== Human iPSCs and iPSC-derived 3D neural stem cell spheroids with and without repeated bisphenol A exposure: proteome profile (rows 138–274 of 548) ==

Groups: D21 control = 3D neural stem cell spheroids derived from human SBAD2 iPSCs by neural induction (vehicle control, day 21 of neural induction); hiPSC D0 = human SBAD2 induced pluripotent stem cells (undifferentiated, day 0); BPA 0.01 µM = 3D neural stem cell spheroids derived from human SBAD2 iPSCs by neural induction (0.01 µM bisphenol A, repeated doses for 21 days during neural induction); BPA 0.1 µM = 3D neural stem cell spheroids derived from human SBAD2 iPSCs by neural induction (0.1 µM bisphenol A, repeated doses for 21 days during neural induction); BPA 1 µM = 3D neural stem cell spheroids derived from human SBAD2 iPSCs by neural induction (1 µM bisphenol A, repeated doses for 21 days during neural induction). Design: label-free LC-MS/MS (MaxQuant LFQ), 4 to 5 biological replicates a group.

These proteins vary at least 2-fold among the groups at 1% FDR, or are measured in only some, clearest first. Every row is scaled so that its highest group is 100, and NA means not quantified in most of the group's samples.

gene	name	D21 control	hiPSC D0	BPA 0.01 µM	BPA 0.1 µM	BPA 1 µM
PTBP2	Polypyrimidine tract-binding protein 2	98	39	95	96	100
CTTN	Src substrate cortactin	40	100	36	35	33
PFKL	ATP-dependent 6-phosphofructokinase, liver type	98	37	100	90	84
RPS18	Small ribosomal subunit protein uS13	37	100	36	35	42
RPS9	Small ribosomal subunit protein uS4	34	100	34	35	35
PLPBP	Pyridoxal phosphate homeostasis protein	100	31	93	88	85
CETN2	Centrin-2	92	32	85	86	100
ALDH2	Aldehyde dehydrogenase, mitochondrial	91	34	91	100	100
PFN1	Profilin-1	39	100	38	41	39
FLNA	Filamin-A	45	100	45	46	44
C1QBP	Complement component 1 Q subcomponent-binding protein, mitochondrial	39	100	34	39	31
SERPINB9	Serpin B9	NA	100	NA	NA	12
RIF1	Telomere-associated protein RIF1	22	100	38	12	13
PRDX1	Peroxiredoxin-1	41	100	41	42	37
DCTN1	Dynactin subunit 1	100	32	85	89	80
RPL6	Large ribosomal subunit protein eL6	31	100	31	32	33
METAP2	Methionine aminopeptidase 2	19	100	36	42	34
ANP32B	Acidic leucine-rich nuclear phosphoprotein 32 family member B	91	34	100	84	83
SPART	Spartin	33	100	32	36	26
ACLY	ATP-citrate synthase	37	100	42	44	44
RRP9	U3 small nucleolar RNA-interacting protein 2	29	100	36	23	39
FAM98B	Protein FAM98B	91	39	93	98	100
NUCKS1	Nuclear ubiquitous casein and cyclin-dependent kinase substrate 1	100	29	91	94	91
GLOD4	Glyoxalase domain-containing protein 4	100	39	95	92	88
RPS23	Small ribosomal subunit protein uS12	36	100	42	36	37
ACTN1	Alpha-actinin-1	37	100	37	37	35
ALDOC	Fructose-bisphosphate aldolase C	39	100	27	22	23
FABP5	Fatty acid-binding protein 5	36	100	38	37	38
RPS11	Small ribosomal subunit protein uS17	37	100	39	39	42
HNRNPLL	Heterogeneous nuclear ribonucleoprotein L-like	99	20	100	99	78
GDI1	Rab GDP dissociation inhibitor alpha	100	29	74	75	72
HMGA2	High mobility group protein HMGI-C	82	32	99	96	100
CKMT1A	Creatine kinase U-type, mitochondrial	31	100	24	30	36
CKAP4	Cytoskeleton-associated protein 4	97	44	94	99	100
NME2/NME2P1	Nucleoside diphosphate kinase B	43	100	39	37	35
TUBA1A/TUBA3D/TUBA3C/…	Tubulin alpha-1A chain	100	20	70	81	86
PPIB	Peptidyl-prolyl cis-trans isomerase B	45	100	38	41	38
CRABP2	Cellular retinoic acid-binding protein 2	100	27	89	82	84
HNRNPH2	Heterogeneous nuclear ribonucleoprotein H2	89	41	93	100	95
CAD	Multifunctional protein CAD	43	100	46	43	46
RPS3A	Small ribosomal subunit protein eS1	43	100	48	45	48
HK1	Hexokinase-1	44	100	43	43	42
DNMT3A	DNA (cytosine-5)-methyltransferase 3A	13	100	21	18	16
NOLC1	Nucleolar and coiled-body phosphoprotein 1	31	100	28	29	29
RPS24	Small ribosomal subunit protein eS24	42	100	42	40	41
DNAJC9	DnaJ homolog subfamily C member 9	97	35	100	99	93
LARP1	La-related protein 1	45	100	44	34	37
SERBP1	SERPINE1 mRNA-binding protein 1	42	100	33	35	26
KIF5B	Kinesin-1 heavy chain	100	44	98	93	96
ISYNA1	Inositol-3-phosphate synthase 1	100	35	88	84	83
RPS25	Small ribosomal subunit protein eS25	34	100	36	36	37
CKB	Creatine kinase B-type	100	28	73	71	73
PLBD2	Putative phospholipase B-like 2	100	30	74	79	86
NPM3	Nucleoplasmin-3	34	100	38	40	40
RPL35A	Large ribosomal subunit protein eL33	29	100	34	41	37
DDX18	ATP-dependent RNA helicase DDX18	27	100	31	31	31
RPL13A	Large ribosomal subunit protein uL13	41	100	43	43	45
SLIRP	SRA stem-loop-interacting RNA-binding protein, mitochondrial	40	100	41	41	34
PCYOX1	Prenylcysteine oxidase 1	99	39	100	100	96
TCOF1	Treacle protein	45	100	46	46	42
CEBPZ	CCAAT/enhancer-binding protein zeta	29	100	16	NA	NA
ETF1	Eukaryotic peptide chain release factor subunit 1	41	100	39	42	40
ARL3	ADP-ribosylation factor-like protein 3	100	35	87	74	85
NUFIP2	FMR1-interacting protein NUFIP2	36	100	32	26	31
QDPR	Dihydropteridine reductase	100	40	96	91	89
RPL23	Large ribosomal subunit protein uL14	38	100	43	40	44
ELAC2	Zinc phosphodiesterase ELAC protein 2	44	100	39	39	36
TPM1	Tropomyosin alpha-1 chain	17	100	38	33	29
AK3	GTP:AMP phosphotransferase AK3, mitochondrial	100	30	86	92	78
GOLM1	Golgi membrane protein 1	17	100	22	27	31
ATXN10	Ataxin-10	100	44	100	100	100
WDR12	Ribosome biogenesis protein WDR12	33	100	36	44	39
HELLS	Lymphoid-specific helicase	26	100	30	29	26
CYB5A	Cytochrome b5	37	100	31	34	33
RPL28	Large ribosomal subunit protein eL28	38	100	41	39	52
AK1	Adenylate kinase isoenzyme 1	100	37	80	71	88
AHCYL2	Adenosylhomocysteinase 3	85	43	100	93	99
MARCKSL1	MARCKS-related protein	89	33	87	87	100
PFKM	ATP-dependent 6-phosphofructokinase, muscle type	94	44	100	100	93
NUDT11	Diphosphoinositol polyphosphate phosphohydrolase 3-beta	86	43	97	96	100
EZR	Ezrin	46	100	27	32	33
NAT10	RNA cytidine acetyltransferase	44	100	45	29	39
DAZAP1	DAZ-associated protein 1	45	100	48	52	50
RPL37A	Large ribosomal subunit protein eL43	32	100	30	38	38
RPL31	Large ribosomal subunit protein eL31	42	100	43	43	46
TIMM44	Mitochondrial import inner membrane translocase subunit TIM44	31	100	36	34	38
RPL36	Large ribosomal subunit protein eL36	36	100	35	39	35
PES1	Pescadillo homolog	NA	100	28	31	34
GNB2	Guanine nucleotide-binding protein G(I)/G(S)/G(T) subunit beta-2	100	43	98	93	100
ARID3B	AT-rich interactive domain-containing protein 3B	30	100	34	35	32
RPS2	Small ribosomal subunit protein uS5	44	100	48	46	48
HSPA4	Heat shock 70 kDa protein 4	48	100	47	47	43
RPL5	Large ribosomal subunit protein uL18	47	100	41	44	42
SEPHS1	Selenide, water dikinase 1	49	100	44	43	44
MARCKS	Myristoylated alanine-rich C-kinase substrate	100	30	86	93	79
RPL4	Large ribosomal subunit protein uL4	41	100	42	41	47
GSS	Glutathione synthetase	100	27	77	73	75
RPS19	Small ribosomal subunit protein eS19	47	100	39	38	42
DBNL	Drebrin-like protein	95	41	93	100	98
HSPA9	Stress-70 protein, mitochondrial	44	100	46	48	49
RPS6	Small ribosomal subunit protein eS6	47	100	40	41	51
CARS1	Cysteine--tRNA ligase, cytoplasmic	46	100	42	44	40
RPL9	Large ribosomal subunit protein uL6	46	100	44	43	44
GJA1	Gap junction alpha-1 protein	15	100	13	22	NA
RPS14	Small ribosomal subunit protein uS11	46	100	45	45	50
SMARCC2	SWI/SNF complex subunit SMARCC2	100	37	89	91	88
LANCL1	Glutathione S-transferase LANCL1	92	38	100	89	95
DPYSL2	Dihydropyrimidinase-related protein 2	100	40	91	94	94
LRBA	Lipopolysaccharide-responsive and beige-like anchor protein	27	100	25	28	NA
H1-10	Histone H1.10	73	29	77	92	100
ACAA2	3-ketoacyl-CoA thiolase, mitochondrial	35	100	30	30	32
RRAS2	Ras-related protein R-Ras2	43	100	36	38	44
PAK2	Serine/threonine-protein kinase PAK 2	100	43	87	90	92
TRAP1	Heat shock protein 75 kDa, mitochondrial	45	100	49	50	51
SLC29A1	Equilibrative nucleoside transporter 1	NA	100	NA	29	NA
RPL10	Large ribosomal subunit protein uL16	50	100	51	52	53
IGF2BP1	Insulin-like growth factor 2 mRNA-binding protein 1	93	48	91	100	97
RPL12	Large ribosomal subunit protein uL11	50	100	49	50	47
ANP32A	Acidic leucine-rich nuclear phosphoprotein 32 family member A	100	43	86	87	89
NUP210	Nuclear pore membrane glycoprotein 210	91	36	100	86	85
SEPTIN11	Septin-11	100	47	92	83	81
COPG1	Coatomer subunit gamma-1	36	100	41	40	42
FTSJ3	pre-rRNA 2'-O-ribose RNA methyltransferase FTSJ3	36	100	32	31	34
MTA3	Metastasis-associated protein MTA3	36	100	41	40	37
TUBB4B	Tubulin beta-4B chain	96	49	95	100	100
HLA-C	HLA class I histocompatibility antigen, C alpha chain	43	100	44	45	39
FASN	Fatty acid synthase	48	100	51	52	53
GRHPR	Glyoxylate reductase/hydroxypyruvate reductase	100	42	100	95	97
ERGIC1	Endoplasmic reticulum-Golgi intermediate compartment protein 1	93	34	100	87	79
ATIC	Bifunctional purine biosynthesis protein ATIC	52	100	47	47	50
EBNA1BP2	Probable rRNA-processing protein EBP2	33	100	35	36	37
DHCR24	Delta(24)-sterol reductase	33	100	39	42	38
MTHFD1	C-1-tetrahydrofolate synthase, cytoplasmic	50	100	51	53	51
RPL21	Large ribosomal subunit protein eL21	45	100	46	45	47
GNB1	Guanine nucleotide-binding protein G(I)/G(S)/G(T) subunit beta-1	100	49	96	97	92
RPS15	Small ribosomal subunit protein uS19	46	100	48	47	53
RO60	RNA-binding protein RO60	100	45	91	90	78